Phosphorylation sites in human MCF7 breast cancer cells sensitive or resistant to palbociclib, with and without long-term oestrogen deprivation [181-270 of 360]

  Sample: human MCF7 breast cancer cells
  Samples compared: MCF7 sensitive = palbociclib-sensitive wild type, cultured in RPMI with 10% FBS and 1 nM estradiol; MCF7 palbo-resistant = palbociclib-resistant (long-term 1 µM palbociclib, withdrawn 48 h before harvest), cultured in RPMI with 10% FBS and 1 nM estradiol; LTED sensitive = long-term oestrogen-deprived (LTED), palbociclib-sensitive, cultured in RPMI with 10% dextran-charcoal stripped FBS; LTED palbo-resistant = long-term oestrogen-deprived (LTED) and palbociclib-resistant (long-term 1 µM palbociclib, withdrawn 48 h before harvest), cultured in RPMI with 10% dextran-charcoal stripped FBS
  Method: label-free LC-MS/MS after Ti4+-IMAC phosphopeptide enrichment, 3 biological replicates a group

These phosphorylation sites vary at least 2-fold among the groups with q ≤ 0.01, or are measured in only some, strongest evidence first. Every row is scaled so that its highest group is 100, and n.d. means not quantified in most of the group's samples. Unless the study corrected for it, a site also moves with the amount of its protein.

  PLEKHA6 S808 Pleckstrin homology domain-containing family A member 6 [Q9Y2H5]  MCF7 sensitive = 25, MCF7 palbo-resistant = n.d., LTED sensitive = 65, LTED palbo-resistant = 100
  HIRIP3 S289 and/or S291 HIRA-interacting protein 3 [Q9BW71]  MCF7 sensitive = 33, MCF7 palbo-resistant = 24, LTED sensitive = 100, LTED palbo-resistant = 67
  KRT19 S57 Keratin, type I cytoskeletal 19 [P08727]  MCF7 sensitive = 59, MCF7 palbo-resistant = 62, LTED sensitive = 21, LTED palbo-resistant = 100
  LMNA S407 Prelamin-A/C [P02545]  MCF7 sensitive = 71, MCF7 palbo-resistant = 100, LTED sensitive = 32, LTED palbo-resistant = 26
  TJP1 S617 Tight junction protein 1 [Q07157]  MCF7 sensitive = 100, MCF7 palbo-resistant = 66, LTED sensitive = 34, LTED palbo-resistant = 27
  FYTTD1 S16 UAP56-interacting factor [Q96QD9]  MCF7 sensitive = 49, MCF7 palbo-resistant = 25, LTED sensitive = 59, LTED palbo-resistant = 100
  HSPA9 S627 Stress-70 protein, mitochondrial [P38646]  MCF7 sensitive = 100, MCF7 palbo-resistant = 38, LTED sensitive = 23, LTED palbo-resistant = n.d.
  RBM17 S169 Splicing factor 45 [Q96I25]  MCF7 sensitive = 19, MCF7 palbo-resistant = 23, LTED sensitive = 35, LTED palbo-resistant = 100
  LASP1 S146 LIM and SH3 domain protein 1 [Q14847]  MCF7 sensitive = 22, MCF7 palbo-resistant = 100, LTED sensitive = 55, LTED palbo-resistant = 92
  AJUBA S136 LIM domain-containing protein ajuba [Q96IF1]  MCF7 sensitive = 37, MCF7 palbo-resistant = 100, LTED sensitive = n.d., LTED palbo-resistant = 21
  IRF2BPL S657 Probable E3 ubiquitin-protein ligase IRF2BPL [Q9H1B7]  MCF7 sensitive = 41, MCF7 palbo-resistant = 24, LTED sensitive = 45, LTED palbo-resistant = 100
  STARD10 S284 START domain-containing protein 10 [Q9Y365]  MCF7 sensitive = 100, MCF7 palbo-resistant = 31, LTED sensitive = 39, LTED palbo-resistant = 21
  GLYR1 S130 Cytokine-like nuclear factor N-PAC [Q49A26]  MCF7 sensitive = 26, MCF7 palbo-resistant = 26, LTED sensitive = 65, LTED palbo-resistant = 100
  HIRIP3 S87 HIRA-interacting protein 3 [Q9BW71]  MCF7 sensitive = 41, MCF7 palbo-resistant = 25, LTED sensitive = 100, LTED palbo-resistant = 74
  CTNNA1 T654 Catenin alpha-1 [P35221]  MCF7 sensitive = 19, MCF7 palbo-resistant = 63, LTED sensitive = 66, LTED palbo-resistant = 100
  PWP1 S485 Periodic tryptophan protein 1 homolog [Q13610]  MCF7 sensitive = 22, MCF7 palbo-resistant = 57, LTED sensitive = 48, LTED palbo-resistant = 100
  MAPT S531 Microtubule-associated protein tau [P10636]  MCF7 sensitive = 21, MCF7 palbo-resistant = 56, LTED sensitive = 40, LTED palbo-resistant = 100
  PIP4P1 S162 Type 1 phosphatidylinositol 4,5-bisphosphate 4-phosphatase [Q86T03]  MCF7 sensitive = 55, MCF7 palbo-resistant = 100, LTED sensitive = 24, LTED palbo-resistant = 57
  PRRC2C S2105 Protein PRRC2C [Q9Y520]  MCF7 sensitive = 50, MCF7 palbo-resistant = 100, LTED sensitive = 38, LTED palbo-resistant = 24
  WBP11 S600 WW domain-binding protein 11 [Q9Y2W2]  MCF7 sensitive = 54, MCF7 palbo-resistant = 22, LTED sensitive = 79, LTED palbo-resistant = 100
  KDM2A S558 Lysine-specific demethylase 2A [Q9Y2K7]  MCF7 sensitive = 100, MCF7 palbo-resistant = 20, LTED sensitive = 57, LTED palbo-resistant = 41
  ARHGEF12 S309 Rho guanine nucleotide exchange factor 12 [Q9NZN5]  MCF7 sensitive = 30, MCF7 palbo-resistant = 25, LTED sensitive = 96, LTED palbo-resistant = 100
  HIRIP3 S223 HIRA-interacting protein 3 [Q9BW71]  MCF7 sensitive = 37, MCF7 palbo-resistant = 27, LTED sensitive = 100, LTED palbo-resistant = 69
  AR S96 Androgen receptor [P10275]  MCF7 sensitive = 44, MCF7 palbo-resistant = 23, LTED sensitive = 77, LTED palbo-resistant = 100
  NELFE S165 Negative elongation factor E [P18615]  MCF7 sensitive = n.d., MCF7 palbo-resistant = n.d., LTED sensitive = 23, LTED palbo-resistant = 100
  CTNND2 S267 Catenin delta-2 [Q9UQB3]  MCF7 sensitive = n.d., MCF7 palbo-resistant = 22, LTED sensitive = 100, LTED palbo-resistant = 59
  PML S518 Protein PML [P29590]  MCF7 sensitive = 100, MCF7 palbo-resistant = 94, LTED sensitive = 32, LTED palbo-resistant = 27
  SRRM2 S1112 Serine/arginine repetitive matrix protein 2 [Q9UQ35]  MCF7 sensitive = 27, MCF7 palbo-resistant = 100, LTED sensitive = 28, LTED palbo-resistant = 57
  DNMBP S684 Dynamin-binding protein [Q6XZF7]  MCF7 sensitive = 21, MCF7 palbo-resistant = n.d., LTED sensitive = n.d., LTED palbo-resistant = 100
  ABCC5 S558 ATP-binding cassette sub-family C member 5 [O15440]  MCF7 sensitive = 22, MCF7 palbo-resistant = 100, LTED sensitive = 36, LTED palbo-resistant = 64
  SH2B2 S117 SH2B adapter protein 2 [O14492]  MCF7 sensitive = 51, MCF7 palbo-resistant = 100, LTED sensitive = 24, LTED palbo-resistant = 33
  SLAIN2 S391 SLAIN motif-containing protein 2 [Q9P270]  MCF7 sensitive = 25, MCF7 palbo-resistant = 30, LTED sensitive = 45, LTED palbo-resistant = 100
  ARAP1 S229 Arf-GAP with Rho-GAP domain, ANK repeat and PH domain-containing protein 1 [Q96P48]  MCF7 sensitive = 100, MCF7 palbo-resistant = 25, LTED sensitive = 41, LTED palbo-resistant = 67
  SEC16A S1964 Protein transport protein Sec16A [O15027]  MCF7 sensitive = 81, MCF7 palbo-resistant = 100, LTED sensitive = 89, LTED palbo-resistant = 23
  SEC16A S589 Protein transport protein Sec16A [O15027]  MCF7 sensitive = 100, MCF7 palbo-resistant = 73, LTED sensitive = 56, LTED palbo-resistant = 22
  UBE2O S515 (E3-independent) E2 ubiquitin-conjugating enzyme [Q9C0C9]  MCF7 sensitive = 24, MCF7 palbo-resistant = 44, LTED sensitive = 52, LTED palbo-resistant = 100
  DBN1 S142 Drebrin [Q16643]  MCF7 sensitive = 30, MCF7 palbo-resistant = 100, LTED sensitive = 42, LTED palbo-resistant = 28
  S100A16 S2 Protein S100-A16 [Q96FQ6]  MCF7 sensitive = 100, MCF7 palbo-resistant = n.d., LTED sensitive = 45, LTED palbo-resistant = 25
  BASP1 T36 Brain acid soluble protein 1 [P80723]  MCF7 sensitive = 80, MCF7 palbo-resistant = 100, LTED sensitive = 84, LTED palbo-resistant = 23
  PFAS S569 Phosphoribosylformylglycinamidine synthase [O15067]  MCF7 sensitive = 100, MCF7 palbo-resistant = 96, LTED sensitive = 29, LTED palbo-resistant = 29
  KRT18 S100 Keratin, type I cytoskeletal 18 [P05783]  MCF7 sensitive = 51, MCF7 palbo-resistant = 100, LTED sensitive = 29, LTED palbo-resistant = 51
  TNRC6C S1218 Trinucleotide repeat-containing gene 6C protein [Q9HCJ0]  MCF7 sensitive = 37, MCF7 palbo-resistant = 26, LTED sensitive = 54, LTED palbo-resistant = 100
  MTMR12 S564 Myotubularin-related protein 12 [Q9C0I1]  MCF7 sensitive = 32, MCF7 palbo-resistant = 22, LTED sensitive = 69, LTED palbo-resistant = 100
  C11orf52 S62 Uncharacterized protein C11orf52 [Q96A22]  MCF7 sensitive = 30, MCF7 palbo-resistant = 27, LTED sensitive = 34, LTED palbo-resistant = 100
  RB1 S249 Retinoblastoma-associated protein [P06400]  MCF7 sensitive = 57, MCF7 palbo-resistant = 24, LTED sensitive = 100, LTED palbo-resistant = 61
  PSMB10 S230 Proteasome subunit beta type-10 [P40306]  MCF7 sensitive = 56, MCF7 palbo-resistant = 100, LTED sensitive = 27, LTED palbo-resistant = 35
  CHLSN S175 Protein cholesin [Q9BRJ6]  MCF7 sensitive = 76, MCF7 palbo-resistant = 100, LTED sensitive = 31, LTED palbo-resistant = 30
  ASMTL S228 Probable bifunctional dTTP/UTP pyrophosphatase/methyltransferase protein [O95671]  MCF7 sensitive = n.d., MCF7 palbo-resistant = 24, LTED sensitive = 29, LTED palbo-resistant = 100
  DNM1 S774 Dynamin-1 [Q05193]  MCF7 sensitive = 24, MCF7 palbo-resistant = 51, LTED sensitive = 64, LTED palbo-resistant = 100
  JPH1 S220 Junctophilin-1 [Q9HDC5]  MCF7 sensitive = n.d., MCF7 palbo-resistant = n.d., LTED sensitive = 100, LTED palbo-resistant = 23
  ADD1/ADD3 S726 Alpha-adducin [P35611]  MCF7 sensitive = 100, MCF7 palbo-resistant = 23, LTED sensitive = 31, LTED palbo-resistant = 61
  USP5 T623 Ubiquitin carboxyl-terminal hydrolase 5 [P45974]  MCF7 sensitive = 31, MCF7 palbo-resistant = 100, LTED sensitive = 26, LTED palbo-resistant = n.d.
  USB1 S36 U6 snRNA phosphodiesterase 1 [Q9BQ65]  MCF7 sensitive = 100, MCF7 palbo-resistant = 63, LTED sensitive = 23, LTED palbo-resistant = n.d.
  PSMA5 S56 Proteasome subunit alpha type-5 [P28066]  MCF7 sensitive = 26, MCF7 palbo-resistant = 100, LTED sensitive = 23, LTED palbo-resistant = 26
  PLEC S1435 Plectin [Q15149]  MCF7 sensitive = 81, MCF7 palbo-resistant = 100, LTED sensitive = 64, LTED palbo-resistant = 25
  FLNB S1505 Filamin-B [O75369]  MCF7 sensitive = 33, MCF7 palbo-resistant = 23, LTED sensitive = 100, LTED palbo-resistant = 66
  HIRIP3 S142 and/or S143 HIRA-interacting protein 3 [Q9BW71]  MCF7 sensitive = 30, MCF7 palbo-resistant = 25, LTED sensitive = 100, LTED palbo-resistant = 85
  IRF2BPL S659 Probable E3 ubiquitin-protein ligase IRF2BPL [Q9H1B7]  MCF7 sensitive = 50, MCF7 palbo-resistant = 28, LTED sensitive = 59, LTED palbo-resistant = 100
  ARHGEF35/ARHGEF5 S57 Rho guanine nucleotide exchange factor 35 [A5YM69]  MCF7 sensitive = 25, MCF7 palbo-resistant = 62, LTED sensitive = 36, LTED palbo-resistant = 100
  CUX1 S1338 Homeobox protein cut-like 1 [P39880-6]  MCF7 sensitive = 38, MCF7 palbo-resistant = 25, LTED sensitive = 53, LTED palbo-resistant = 100
  ALYREF S239 THO complex subunit 4 [Q86V81]  MCF7 sensitive = 25, MCF7 palbo-resistant = 35, LTED sensitive = 37, LTED palbo-resistant = 100
  PHIP S674 PH-interacting protein [Q8WWQ0]  MCF7 sensitive = 25, MCF7 palbo-resistant = 44, LTED sensitive = 40, LTED palbo-resistant = 100
  CRYBG1 S483 Beta/gamma crystallin domain-containing protein 1 [Q9Y4K1]  MCF7 sensitive = 100, MCF7 palbo-resistant = n.d., LTED sensitive = 52, LTED palbo-resistant = 26
  KLC2 S151 Kinesin light chain 2 [Q9H0B6]  MCF7 sensitive = 30, MCF7 palbo-resistant = 100, LTED sensitive = 28, LTED palbo-resistant = 25
  MGMT S201 Methylated-DNA--protein-cysteine methyltransferase [P16455]  MCF7 sensitive = 56, MCF7 palbo-resistant = 27, LTED sensitive = 100, LTED palbo-resistant = 80
  TBC1D9B S411 TBC1 domain family member 9B [Q66K14]  MCF7 sensitive = 28, MCF7 palbo-resistant = 51, LTED sensitive = 57, LTED palbo-resistant = 100
  YRDC S60 Threonylcarbamoyl-AMP synthase [Q86U90]  MCF7 sensitive = 67, MCF7 palbo-resistant = 100, LTED sensitive = 33, LTED palbo-resistant = 29
  ARHGAP39 S286 Rho GTPase-activating protein 39 [Q9C0H5]  MCF7 sensitive = 97, MCF7 palbo-resistant = 100, LTED sensitive = 70, LTED palbo-resistant = 25
  ACACA S80 Acetyl-CoA carboxylase 1 [Q13085]  MCF7 sensitive = 99, MCF7 palbo-resistant = 100, LTED sensitive = 46, LTED palbo-resistant = 27
  ALDOA S46 Fructose-bisphosphate aldolase A [P04075]  MCF7 sensitive = 30, MCF7 palbo-resistant = 100, LTED sensitive = 34, LTED palbo-resistant = 42
  FARP1 T24 FERM, ARHGEF and pleckstrin domain-containing protein 1 [Q9Y4F1]  MCF7 sensitive = 30, MCF7 palbo-resistant = 42, LTED sensitive = 76, LTED palbo-resistant = 100
  ATAD2 S1302 ATPase family AAA domain-containing protein 2 [Q6PL18]  MCF7 sensitive = n.d., MCF7 palbo-resistant = 25, LTED sensitive = 50, LTED palbo-resistant = 100
  SCYL2 S677 SCY1-like protein 2 [Q6P3W7]  MCF7 sensitive = 27, MCF7 palbo-resistant = 44, LTED sensitive = 58, LTED palbo-resistant = 100
  KIF13A S1698 Kinesin-like protein KIF13A [Q9H1H9]  MCF7 sensitive = 100, MCF7 palbo-resistant = 48, LTED sensitive = 33, LTED palbo-resistant = 43
  TRPS1 S1081 and/or S1085 Zinc finger transcription factor Trps1 [Q9UHF7]  MCF7 sensitive = 32, MCF7 palbo-resistant = 54, LTED sensitive = 100, LTED palbo-resistant = 94
  PXN S258 Paxillin [P49023]  MCF7 sensitive = 27, MCF7 palbo-resistant = 100, LTED sensitive = 72, LTED palbo-resistant = 73
  SRFBP1 S367 Serum response factor-binding protein 1 [Q8NEF9]  MCF7 sensitive = 28, MCF7 palbo-resistant = 31, LTED sensitive = 27, LTED palbo-resistant = 100
  TRPS1 S892 Zinc finger transcription factor Trps1 [Q9UHF7]  MCF7 sensitive = 30, MCF7 palbo-resistant = 44, LTED sensitive = 86, LTED palbo-resistant = 100
  IRS2 S560 Insulin receptor substrate 2 [Q9Y4H2]  MCF7 sensitive = 29, MCF7 palbo-resistant = 51, LTED sensitive = 100, LTED palbo-resistant = 37
  HID1 S593 Protein HID1 [Q8IV36]  MCF7 sensitive = 55, MCF7 palbo-resistant = 29, LTED sensitive = 67, LTED palbo-resistant = 100
  PCYT1A T342 Choline-phosphate cytidylyltransferase A [P49585]  MCF7 sensitive = 32, MCF7 palbo-resistant = 28, LTED sensitive = 45, LTED palbo-resistant = 100
  PHLDB1 S324 Pleckstrin homology-like domain family B member 1 [Q86UU1]  MCF7 sensitive = 100, MCF7 palbo-resistant = 35, LTED sensitive = 48, LTED palbo-resistant = 29
  BUD13 S325 BUD13 homolog [Q9BRD0]  MCF7 sensitive = 100, MCF7 palbo-resistant = 76, LTED sensitive = 37, LTED palbo-resistant = 30
  SYNRG S1075 Synergin gamma [Q9UMZ2]  MCF7 sensitive = 72, MCF7 palbo-resistant = 31, LTED sensitive = 99, LTED palbo-resistant = 100
  SLC1A5 S9 Neutral amino acid transporter B(0) [Q15758]  MCF7 sensitive = 43, MCF7 palbo-resistant = 27, LTED sensitive = 100, LTED palbo-resistant = 82
  CREBZF S50 CREB/ATF bZIP transcription factor [Q9NS37]  MCF7 sensitive = 63, MCF7 palbo-resistant = 28, LTED sensitive = 100, LTED palbo-resistant = 58
  ESF1 S694 ESF1 homolog [Q9H501]  MCF7 sensitive = 66, MCF7 palbo-resistant = 100, LTED sensitive = 47, LTED palbo-resistant = 28
  USP20 S333 Ubiquitin carboxyl-terminal hydrolase 20 [Q9Y2K6]  MCF7 sensitive = 29, MCF7 palbo-resistant = 61, LTED sensitive = 52, LTED palbo-resistant = 100
  FHOD1 S367 FH1/FH2 domain-containing protein 1 [Q9Y613]  MCF7 sensitive = 42, MCF7 palbo-resistant = 29, LTED sensitive = 56, LTED palbo-resistant = 100
  ASAP1 S1027 Arf-GAP with SH3 domain, ANK repeat and PH domain-containing protein 1 [Q9ULH1]  MCF7 sensitive = 27, MCF7 palbo-resistant = 100, LTED sensitive = 28, LTED palbo-resistant = 31